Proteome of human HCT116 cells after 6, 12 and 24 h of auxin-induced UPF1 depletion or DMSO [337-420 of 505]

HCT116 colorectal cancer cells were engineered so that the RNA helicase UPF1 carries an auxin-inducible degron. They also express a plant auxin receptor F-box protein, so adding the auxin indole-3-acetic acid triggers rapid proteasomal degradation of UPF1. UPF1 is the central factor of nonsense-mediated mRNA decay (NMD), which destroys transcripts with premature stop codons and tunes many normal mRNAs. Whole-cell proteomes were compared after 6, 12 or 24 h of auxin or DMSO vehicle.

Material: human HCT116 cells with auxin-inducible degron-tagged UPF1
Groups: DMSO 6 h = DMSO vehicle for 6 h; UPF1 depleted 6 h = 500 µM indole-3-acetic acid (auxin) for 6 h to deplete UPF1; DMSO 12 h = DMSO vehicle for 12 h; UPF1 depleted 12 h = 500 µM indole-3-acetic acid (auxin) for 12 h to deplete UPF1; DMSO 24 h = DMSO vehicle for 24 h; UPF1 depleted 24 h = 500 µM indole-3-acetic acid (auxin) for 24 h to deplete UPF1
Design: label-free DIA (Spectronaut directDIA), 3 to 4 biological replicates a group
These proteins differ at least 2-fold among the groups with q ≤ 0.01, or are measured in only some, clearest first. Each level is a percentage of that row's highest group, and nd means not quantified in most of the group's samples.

Phosphatidate phosphatase LPIN1 (LPIN1) [Q14693]: DMSO 6 h = 45, UPF1 depleted 6 h = 43, DMSO 12 h = 36, UPF1 depleted 12 h = 79, DMSO 24 h = 44, UPF1 depleted 24 h = 100; Shugoshin 1 (SGO1) [Q5FBB7]: DMSO 6 h = 91, UPF1 depleted 6 h = 100, DMSO 12 h = 73, UPF1 depleted 12 h = 62, DMSO 24 h = 69, UPF1 depleted 24 h = 12; Inactive phospholipase C-like protein 2 (PLCL2) [Q9UPR0]: DMSO 6 h = 100, UPF1 depleted 6 h = 93, DMSO 12 h = 80, UPF1 depleted 12 h = 68, DMSO 24 h = 81, UPF1 depleted 24 h = 28; RNA-binding E3 ubiquitin-protein ligase MEX3C (MEX3C) [Q5U5Q3]: DMSO 6 h = 61, UPF1 depleted 6 h = 48, DMSO 12 h = 86, UPF1 depleted 12 h = 86, DMSO 24 h = 100, UPF1 depleted 24 h = 73; Palmitoyltransferase ZDHHC12 (ZDHHC12) [Q96GR4]: DMSO 6 h = 89, UPF1 depleted 6 h = 70, DMSO 12 h = 71, UPF1 depleted 12 h = 46, DMSO 24 h = 100, UPF1 depleted 24 h = 39; MHC class I polypeptide-related sequence B (MICB) [Q29980]: DMSO 6 h = 59, UPF1 depleted 6 h = 58, DMSO 12 h = 47, UPF1 depleted 12 h = 74, DMSO 24 h = 56, UPF1 depleted 24 h = 100; Oxysterols receptor LXR-beta (NR1H2) [P55055]: DMSO 6 h = 40, UPF1 depleted 6 h = 57, DMSO 12 h = 49, UPF1 depleted 12 h = 63, DMSO 24 h = 48, UPF1 depleted 24 h = 100; Transcription factor RelB (RELB) [Q01201]: DMSO 6 h = 54, UPF1 depleted 6 h = 70, DMSO 12 h = 63, UPF1 depleted 12 h = 79, DMSO 24 h = 46, UPF1 depleted 24 h = 100; Adenine nucleotide translocase lysine N-methyltransferase (ANTKMT) [Q9BQD7]: DMSO 6 h = 100, UPF1 depleted 6 h = 92, DMSO 12 h = 90, UPF1 depleted 12 h = 78, DMSO 24 h = 100, UPF1 depleted 24 h = 44; Transcription elongation factor A protein-like 4 (TCEAL4) [Q96EI5]: DMSO 6 h = 84, UPF1 depleted 6 h = 73, DMSO 12 h = 100, UPF1 depleted 12 h = 73, DMSO 24 h = 87, UPF1 depleted 24 h = 48; Serine/arginine-rich splicing factor 8 (SRSF8) [Q9BRL6]: DMSO 6 h = 55, UPF1 depleted 6 h = 54, DMSO 12 h = 43, UPF1 depleted 12 h = 80, DMSO 24 h = 43, UPF1 depleted 24 h = 100; tRNA (guanine(10)-N(2))-methyltransferase TRMT11 (TRMT11) [Q7Z4G4]: DMSO 6 h = 49, UPF1 depleted 6 h = 57, DMSO 12 h = 72, UPF1 depleted 12 h = 87, DMSO 24 h = 68, UPF1 depleted 24 h = 100; Serine/threonine-protein kinase haspin (HASPIN) [Q8TF76]: DMSO 6 h = 100, UPF1 depleted 6 h = 94, DMSO 12 h = 97, UPF1 depleted 12 h = 64, DMSO 24 h = 96, UPF1 depleted 24 h = 47; Ectopic P granules protein 5 homolog (EPG5) [Q9HCE0]: DMSO 6 h = 47, UPF1 depleted 6 h = 59, DMSO 12 h = 53, UPF1 depleted 12 h = 76, DMSO 24 h = 48, UPF1 depleted 24 h = 100; Forkhead box protein C1 (FOXC1) [Q12948]: DMSO 6 h = 94, UPF1 depleted 6 h = 74, DMSO 12 h = 94, UPF1 depleted 12 h = 66, DMSO 24 h = 100, UPF1 depleted 24 h = 47; Small integral membrane protein 14 (SMIM14) [Q96QK8]: DMSO 6 h = 48, UPF1 depleted 6 h = 65, DMSO 12 h = 41, UPF1 depleted 12 h = 81, DMSO 24 h = 46, UPF1 depleted 24 h = 100; PHD finger protein 1 (PHF1) [O43189]: DMSO 6 h = 45, UPF1 depleted 6 h = 50, DMSO 12 h = 45, UPF1 depleted 12 h = 58, DMSO 24 h = 53, UPF1 depleted 24 h = 100; UL16-binding protein 2 (ULBP2) [Q9BZM5]: DMSO 6 h = 54, UPF1 depleted 6 h = 47, DMSO 12 h = 46, UPF1 depleted 12 h = 59, DMSO 24 h = 61, UPF1 depleted 24 h = 100; Synaptotagmin-like protein 3 (SYTL3) [Q4VX76]: DMSO 6 h = 89, UPF1 depleted 6 h = 100, DMSO 12 h = 54, UPF1 depleted 12 h = 67, DMSO 24 h = 49, UPF1 depleted 24 h = 86; Protein C-ets-1 (ETS1) [P14921]: DMSO 6 h = 88, UPF1 depleted 6 h = 100, DMSO 12 h = 49, UPF1 depleted 12 h = 43, DMSO 24 h = 39, UPF1 depleted 24 h = 64; Intermediate filament family orphan 2 (IFFO2) [Q5TF58]: DMSO 6 h = 94, UPF1 depleted 6 h = 100, DMSO 12 h = 59, UPF1 depleted 12 h = 52, DMSO 24 h = 45, UPF1 depleted 24 h = 71; PRR5-ARHGAP8 readthrough (PRR5-ARHGAP8) [B1AHC4]: DMSO 6 h = 82, UPF1 depleted 6 h = 79, DMSO 12 h = 100, UPF1 depleted 12 h = 83, DMSO 24 h = 87, UPF1 depleted 24 h = 46; Tetraspanin-3 (TSPAN3) [O60637]: DMSO 6 h = 88, UPF1 depleted 6 h = 63, DMSO 12 h = 83, UPF1 depleted 12 h = 48, DMSO 24 h = 100, UPF1 depleted 24 h = 47.
Semaphorin-4D (SEMA4D) [Q92854]: DMSO 6 h = 86, UPF1 depleted 6 h = 67, DMSO 12 h = 74, UPF1 depleted 12 h = 52, DMSO 24 h = 100, UPF1 depleted 24 h = 46; Autophagy-related protein 2 homolog B (ATG2B) [Q96BY7]: DMSO 6 h = 40, UPF1 depleted 6 h = 51, DMSO 12 h = 53, UPF1 depleted 12 h = 77, DMSO 24 h = 45, UPF1 depleted 24 h = 100; Complement receptor type 2 (CR2) [P20023]: DMSO 6 h = 100, UPF1 depleted 6 h = 87, DMSO 12 h = 82, UPF1 depleted 12 h = 65, DMSO 24 h = 88, UPF1 depleted 24 h = 48; Lysine-specific demethylase 2B (KDM2B) [Q8NHM5]: DMSO 6 h = 100, UPF1 depleted 6 h = 88, DMSO 12 h = 86, UPF1 depleted 12 h = 79, DMSO 24 h = 83, UPF1 depleted 24 h = 39; Carbohydrate sulfotransferase 3 (CHST3) [Q7LGC8]: DMSO 6 h = 59, UPF1 depleted 6 h = 73, DMSO 12 h = 50, UPF1 depleted 12 h = 57, DMSO 24 h = 56, UPF1 depleted 24 h = 100; cAMP-dependent protein kinase inhibitor beta (PKIB) [Q9C010]: DMSO 6 h = 59, UPF1 depleted 6 h = 44, DMSO 12 h = 88, UPF1 depleted 12 h = 100, DMSO 24 h = 57, UPF1 depleted 24 h = 55; TIMELESS-interacting protein (TIPIN) [Q9BVW5]: DMSO 6 h = 100, UPF1 depleted 6 h = 96, DMSO 12 h = 89, UPF1 depleted 12 h = 63, DMSO 24 h = 78, UPF1 depleted 24 h = 47; Guanine nucleotide-binding protein subunit beta-5 (GNB5) [O14775]: DMSO 6 h = 89, UPF1 depleted 6 h = 94, DMSO 12 h = 100, UPF1 depleted 12 h = 70, DMSO 24 h = 96, UPF1 depleted 24 h = 42; Uncharacterized protein (A0A590UJ96): DMSO 6 h = 47, UPF1 depleted 6 h = 57, DMSO 12 h = 47, UPF1 depleted 12 h = 62, DMSO 24 h = 46, UPF1 depleted 24 h = 100; F-box/LRR-repeat protein 8 (FBXL8) [Q96CD0]: DMSO 6 h = 31, UPF1 depleted 6 h = 50, DMSO 12 h = 60, UPF1 depleted 12 h = 78, DMSO 24 h = 49, UPF1 depleted 24 h = 100; Coiled-coil domain-containing protein R3HCC1L (R3HCC1L) [Q7Z5L2]: DMSO 6 h = 49, UPF1 depleted 6 h = 73, DMSO 12 h = 53, UPF1 depleted 12 h = 90, DMSO 24 h = 49, UPF1 depleted 24 h = 100; UPF0235 protein C15orf40 (C15orf40) [Q8WUR7]: DMSO 6 h = 34, UPF1 depleted 6 h = 50, DMSO 12 h = 48, UPF1 depleted 12 h = 51, DMSO 24 h = 45, UPF1 depleted 24 h = 100; Peroxidasin homolog (PXDN) [Q92626]: DMSO 6 h = 98, UPF1 depleted 6 h = 71, DMSO 12 h = 82, UPF1 depleted 12 h = 55, DMSO 24 h = 100, UPF1 depleted 24 h = 49; Follistatin-related protein 3 (FSTL3) [O95633]: DMSO 6 h = 49, UPF1 depleted 6 h = 49, DMSO 12 h = 44, UPF1 depleted 12 h = 48, DMSO 24 h = 46, UPF1 depleted 24 h = 100; tRNA:m(4)X modification enzyme TRM13 homolog (TRMT13) [Q9NUP7]: DMSO 6 h = 46, UPF1 depleted 6 h = 52, DMSO 12 h = 60, UPF1 depleted 12 h = 83, DMSO 24 h = 48, UPF1 depleted 24 h = 100; Store-operated calcium entry-associated regulatory factor (SARAF) [Q96BY9]: DMSO 6 h = 70, UPF1 depleted 6 h = 77, DMSO 12 h = 64, UPF1 depleted 12 h = 100, DMSO 24 h = 32, UPF1 depleted 24 h = 97; UROS [UROS_ORFanage_125788868_125816499_NMDRHT]: DMSO 6 h = 58, UPF1 depleted 6 h = 58, DMSO 12 h = 100, UPF1 depleted 12 h = 86, DMSO 24 h = 66, UPF1 depleted 24 h = 40; Lysosomal thioesterase PPT2 (PPT2) [Q9UMR5]: DMSO 6 h = 52, UPF1 depleted 6 h = 63, DMSO 12 h = 41, UPF1 depleted 12 h = 76, DMSO 24 h = 55, UPF1 depleted 24 h = 100; Transcription factor JunD (JUND) [P17535]: DMSO 6 h = 71, UPF1 depleted 6 h = 85, DMSO 12 h = 55, UPF1 depleted 12 h = 79, DMSO 24 h = 49, UPF1 depleted 24 h = 100; Zinc finger CCCH domain-containing protein 3 (ZC3H3) [Q8IXZ2]: DMSO 6 h = 99, UPF1 depleted 6 h = 87, DMSO 12 h = 100, UPF1 depleted 12 h = 74, DMSO 24 h = 100, UPF1 depleted 24 h = 50; Zinc finger protein 649 (ZNF649) [Q9BS31]: DMSO 6 h = 50, UPF1 depleted 6 h = 55, DMSO 12 h = 35, UPF1 depleted 12 h = 61, DMSO 24 h = 35, UPF1 depleted 24 h = 100; Cytokine receptor-like factor 1 (CRLF1) [O75462]: DMSO 6 h = 92, UPF1 depleted 6 h = 83, DMSO 12 h = 89, UPF1 depleted 12 h = 51, DMSO 24 h = 100, UPF1 depleted 24 h = 25; Period circadian protein homolog 1 (PER1) [O15534]: DMSO 6 h = 83, UPF1 depleted 6 h = 100, DMSO 12 h = 50, UPF1 depleted 12 h = 63, DMSO 24 h = 48, UPF1 depleted 24 h = 52.
Succinate dehydrogenase assembly factor 4, mitochondrial (SDHAF4) [Q5VUM1]: DMSO 6 h = 95, UPF1 depleted 6 h = 95, DMSO 12 h = 79, UPF1 depleted 12 h = 72, DMSO 24 h = 100, UPF1 depleted 24 h = 50; Galanin peptides (GAL) [P22466]: DMSO 6 h = 100, UPF1 depleted 6 h = 80, DMSO 12 h = 83, UPF1 depleted 12 h = 35, DMSO 24 h = 72, UPF1 depleted 24 h = 44; Zinc finger protein 431 (ZNF431) [Q8TF32]: DMSO 6 h = 67, UPF1 depleted 6 h = 100, DMSO 12 h = 51, UPF1 depleted 12 h = 82, DMSO 24 h = 42, UPF1 depleted 24 h = 38; Tumor necrosis factor receptor superfamily member 10D (TNFRSF10D) [Q9UBN6]: DMSO 6 h = 75, UPF1 depleted 6 h = 38, DMSO 12 h = 62, UPF1 depleted 12 h = 48, DMSO 24 h = 63, UPF1 depleted 24 h = 100; Protein aurora borealis (BORA) [Q6PGQ7]: DMSO 6 h = 90, UPF1 depleted 6 h = 75, DMSO 12 h = 100, UPF1 depleted 12 h = 80, DMSO 24 h = 83, UPF1 depleted 24 h = 44; Ras-related protein Rab-40C (RAB40C) [Q96S21]: DMSO 6 h = 52, UPF1 depleted 6 h = 48, DMSO 12 h = 63, UPF1 depleted 12 h = 69, DMSO 24 h = 55, UPF1 depleted 24 h = 100; Zinc finger protein 273 (ZNF273) [Q14593]: DMSO 6 h = 30, UPF1 depleted 6 h = 40, DMSO 12 h = 39, UPF1 depleted 12 h = 30, DMSO 24 h = 37, UPF1 depleted 24 h = 100; Tubulin delta chain (TUBD1) [Q9UJT1]: DMSO 6 h = 100, UPF1 depleted 6 h = 94, DMSO 12 h = 96, UPF1 depleted 12 h = 84, DMSO 24 h = 92, UPF1 depleted 24 h = 41; Ubiquitin-like protein 3 (UBL3) [O95164]: DMSO 6 h = 64, UPF1 depleted 6 h = 67, DMSO 12 h = 58, UPF1 depleted 12 h = 43, DMSO 24 h = 76, UPF1 depleted 24 h = 100; SH2B adapter protein 1 (SH2B1) [Q9NRF2]: DMSO 6 h = 49, UPF1 depleted 6 h = 62, DMSO 12 h = 70, UPF1 depleted 12 h = 83, DMSO 24 h = 62, UPF1 depleted 24 h = 100; Kelch-like protein 21 (KLHL21) [Q9UJP4]: DMSO 6 h = 71, UPF1 depleted 6 h = 100, DMSO 12 h = 60, UPF1 depleted 12 h = 80, DMSO 24 h = 47, UPF1 depleted 24 h = 91; Transcription factor MafK (MAFK) [O60675]: DMSO 6 h = 100, UPF1 depleted 6 h = 88, DMSO 12 h = 59, UPF1 depleted 12 h = 47, DMSO 24 h = 92, UPF1 depleted 24 h = 76; ADP-ribosylation factor-like protein 4C (ARL4C) [P56559]: DMSO 6 h = 100, UPF1 depleted 6 h = 85, DMSO 12 h = 96, UPF1 depleted 12 h = 88, DMSO 24 h = 88, UPF1 depleted 24 h = 47; Centrosomal protein of 89 kDa (CEP89) [Q96ST8]: DMSO 6 h = 49, UPF1 depleted 6 h = 69, DMSO 12 h = 50, UPF1 depleted 12 h = 90, DMSO 24 h = 60, UPF1 depleted 24 h = 100; Elongin BC and Polycomb repressive complex 2-associated protein (EPOP) [A6NHQ4]: DMSO 6 h = 96, UPF1 depleted 6 h = 78, DMSO 12 h = 76, UPF1 depleted 12 h = 66, DMSO 24 h = 100, UPF1 depleted 24 h = 43; Transcription factor IIIA (GTF3A) [Q92664]: DMSO 6 h = 64, UPF1 depleted 6 h = 84, DMSO 12 h = 97, UPF1 depleted 12 h = 100, DMSO 24 h = 77, UPF1 depleted 24 h = 14; Contactin-associated protein-like 3 (CNTNAP3) [Q9BZ76]: DMSO 6 h = 45, UPF1 depleted 6 h = 70, DMSO 12 h = 38, UPF1 depleted 12 h = 83, DMSO 24 h = 51, UPF1 depleted 24 h = 100; E3 ubiquitin-protein ligase RNF187 (RNF187) [Q5TA31]: DMSO 6 h = 48, UPF1 depleted 6 h = 59, DMSO 12 h = 62, UPF1 depleted 12 h = 77, DMSO 24 h = 56, UPF1 depleted 24 h = 100; Zinc finger protein 618 (ZNF618) [Q5T7W0]: DMSO 6 h = 99, UPF1 depleted 6 h = 100, DMSO 12 h = 89, UPF1 depleted 12 h = 75, DMSO 24 h = 97, UPF1 depleted 24 h = 50; Calsyntenin-3 (CLSTN3) [Q9BQT9]: DMSO 6 h = 86, UPF1 depleted 6 h = 82, DMSO 12 h = 66, UPF1 depleted 12 h = 48, DMSO 24 h = 96, UPF1 depleted 24 h = 100; Retinoic acid receptor RXR-alpha (RXRA) [P19793]: DMSO 6 h = 90, UPF1 depleted 6 h = 92, DMSO 12 h = 94, UPF1 depleted 12 h = 78, DMSO 24 h = 100, UPF1 depleted 24 h = 49; Endoplasmic reticulum membrane sensor NFE2L1 (NFE2L1) [Q14494]: DMSO 6 h = 56, UPF1 depleted 6 h = 76, DMSO 12 h = 49, UPF1 depleted 12 h = 85, DMSO 24 h = 53, UPF1 depleted 24 h = 100; Diphthamide biosynthesis protein 3 (DPH3) [Q96FX2]: DMSO 6 h = 49, UPF1 depleted 6 h = 53, DMSO 12 h = 63, UPF1 depleted 12 h = 92, DMSO 24 h = 52, UPF1 depleted 24 h = 100.
Ribosomal biogenesis factor (RBIS) [Q8N0T1]: DMSO 6 h = 100, UPF1 depleted 6 h = 90, DMSO 12 h = 93, UPF1 depleted 12 h = 70, DMSO 24 h = 64, UPF1 depleted 24 h = 50; Bone morphogenetic protein 8A (BMP8A) [Q7Z5Y6]: DMSO 6 h = 76, UPF1 depleted 6 h = 82, DMSO 12 h = 78, UPF1 depleted 12 h = 53, DMSO 24 h = 100, UPF1 depleted 24 h = 31; Growth hormone-regulated TBC protein 1 (GRTP1) [Q5TC63]: DMSO 6 h = 100, UPF1 depleted 6 h = 86, DMSO 12 h = 91, UPF1 depleted 12 h = 78, DMSO 24 h = 94, UPF1 depleted 24 h = 49; RING finger protein 141 (RNF141) [Q8WVD5]: DMSO 6 h = 89, UPF1 depleted 6 h = 89, DMSO 12 h = 100, UPF1 depleted 12 h = 94, DMSO 24 h = 82, UPF1 depleted 24 h = 48; DNA repair-scaffolding protein (SPIDR) [Q14159]: DMSO 6 h = 87, UPF1 depleted 6 h = 94, DMSO 12 h = 72, UPF1 depleted 12 h = 100, DMSO 24 h = 86, UPF1 depleted 24 h = 40; Growth arrest-specific protein 6 (GAS6) [Q14393]: DMSO 6 h = 71, UPF1 depleted 6 h = 53, DMSO 12 h = 67, UPF1 depleted 12 h = 44, DMSO 24 h = 100, UPF1 depleted 24 h = 49; Glucoside xylosyltransferase 1 (GXYLT1) [Q4G148]: DMSO 6 h = 53, UPF1 depleted 6 h = 78, DMSO 12 h = 46, UPF1 depleted 12 h = 70, DMSO 24 h = 64, UPF1 depleted 24 h = 100; Heat shock 70 kDa protein 1-like (HSPA1L) [P34931]: DMSO 6 h = 48, UPF1 depleted 6 h = 52, DMSO 12 h = 59, UPF1 depleted 12 h = 78, DMSO 24 h = 45, UPF1 depleted 24 h = 100; Protein phosphatase 1 regulatory subunit 15B (PPP1R15B) [Q5SWA1]: DMSO 6 h = 86, UPF1 depleted 6 h = 100, DMSO 12 h = 52, UPF1 depleted 12 h = 63, DMSO 24 h = 47, UPF1 depleted 24 h = 47; Kelch repeat and BTB domain-containing protein 7 (KBTBD7) [Q8WVZ9]: DMSO 6 h = 93, UPF1 depleted 6 h = 81, DMSO 12 h = 93, UPF1 depleted 12 h = 56, DMSO 24 h = 100, UPF1 depleted 24 h = 46; Alpha-tubulin N-acetyltransferase 1 (ATAT1) [Q5SQI0]: DMSO 6 h = 49, UPF1 depleted 6 h = 63, DMSO 12 h = 66, UPF1 depleted 12 h = 83, DMSO 24 h = 62, UPF1 depleted 24 h = 100; Single-stranded DNA-binding protein 4 (SSBP4) [Q9BWG4]: DMSO 6 h = 100, UPF1 depleted 6 h = 80, DMSO 12 h = 80, UPF1 depleted 12 h = 81, DMSO 24 h = 74, UPF1 depleted 24 h = 38; 2-5A-dependent ribonuclease (RNASEL) [Q05823]: DMSO 6 h = 42, UPF1 depleted 6 h = 62, DMSO 12 h = 42, UPF1 depleted 12 h = 82, DMSO 24 h = 44, UPF1 depleted 24 h = 100; Adhesion G-protein coupled receptor G6 (ADGRG6) [Q86SQ4]: DMSO 6 h = 55, UPF1 depleted 6 h = 96, DMSO 12 h = 58, UPF1 depleted 12 h = 86, DMSO 24 h = 46, UPF1 depleted 24 h = 100; Transmembrane protein 40 (TMEM40) [Q8WWA1]: DMSO 6 h = 74, UPF1 depleted 6 h = 82, DMSO 12 h = 43, UPF1 depleted 12 h = 61, DMSO 24 h = 45, UPF1 depleted 24 h = 100.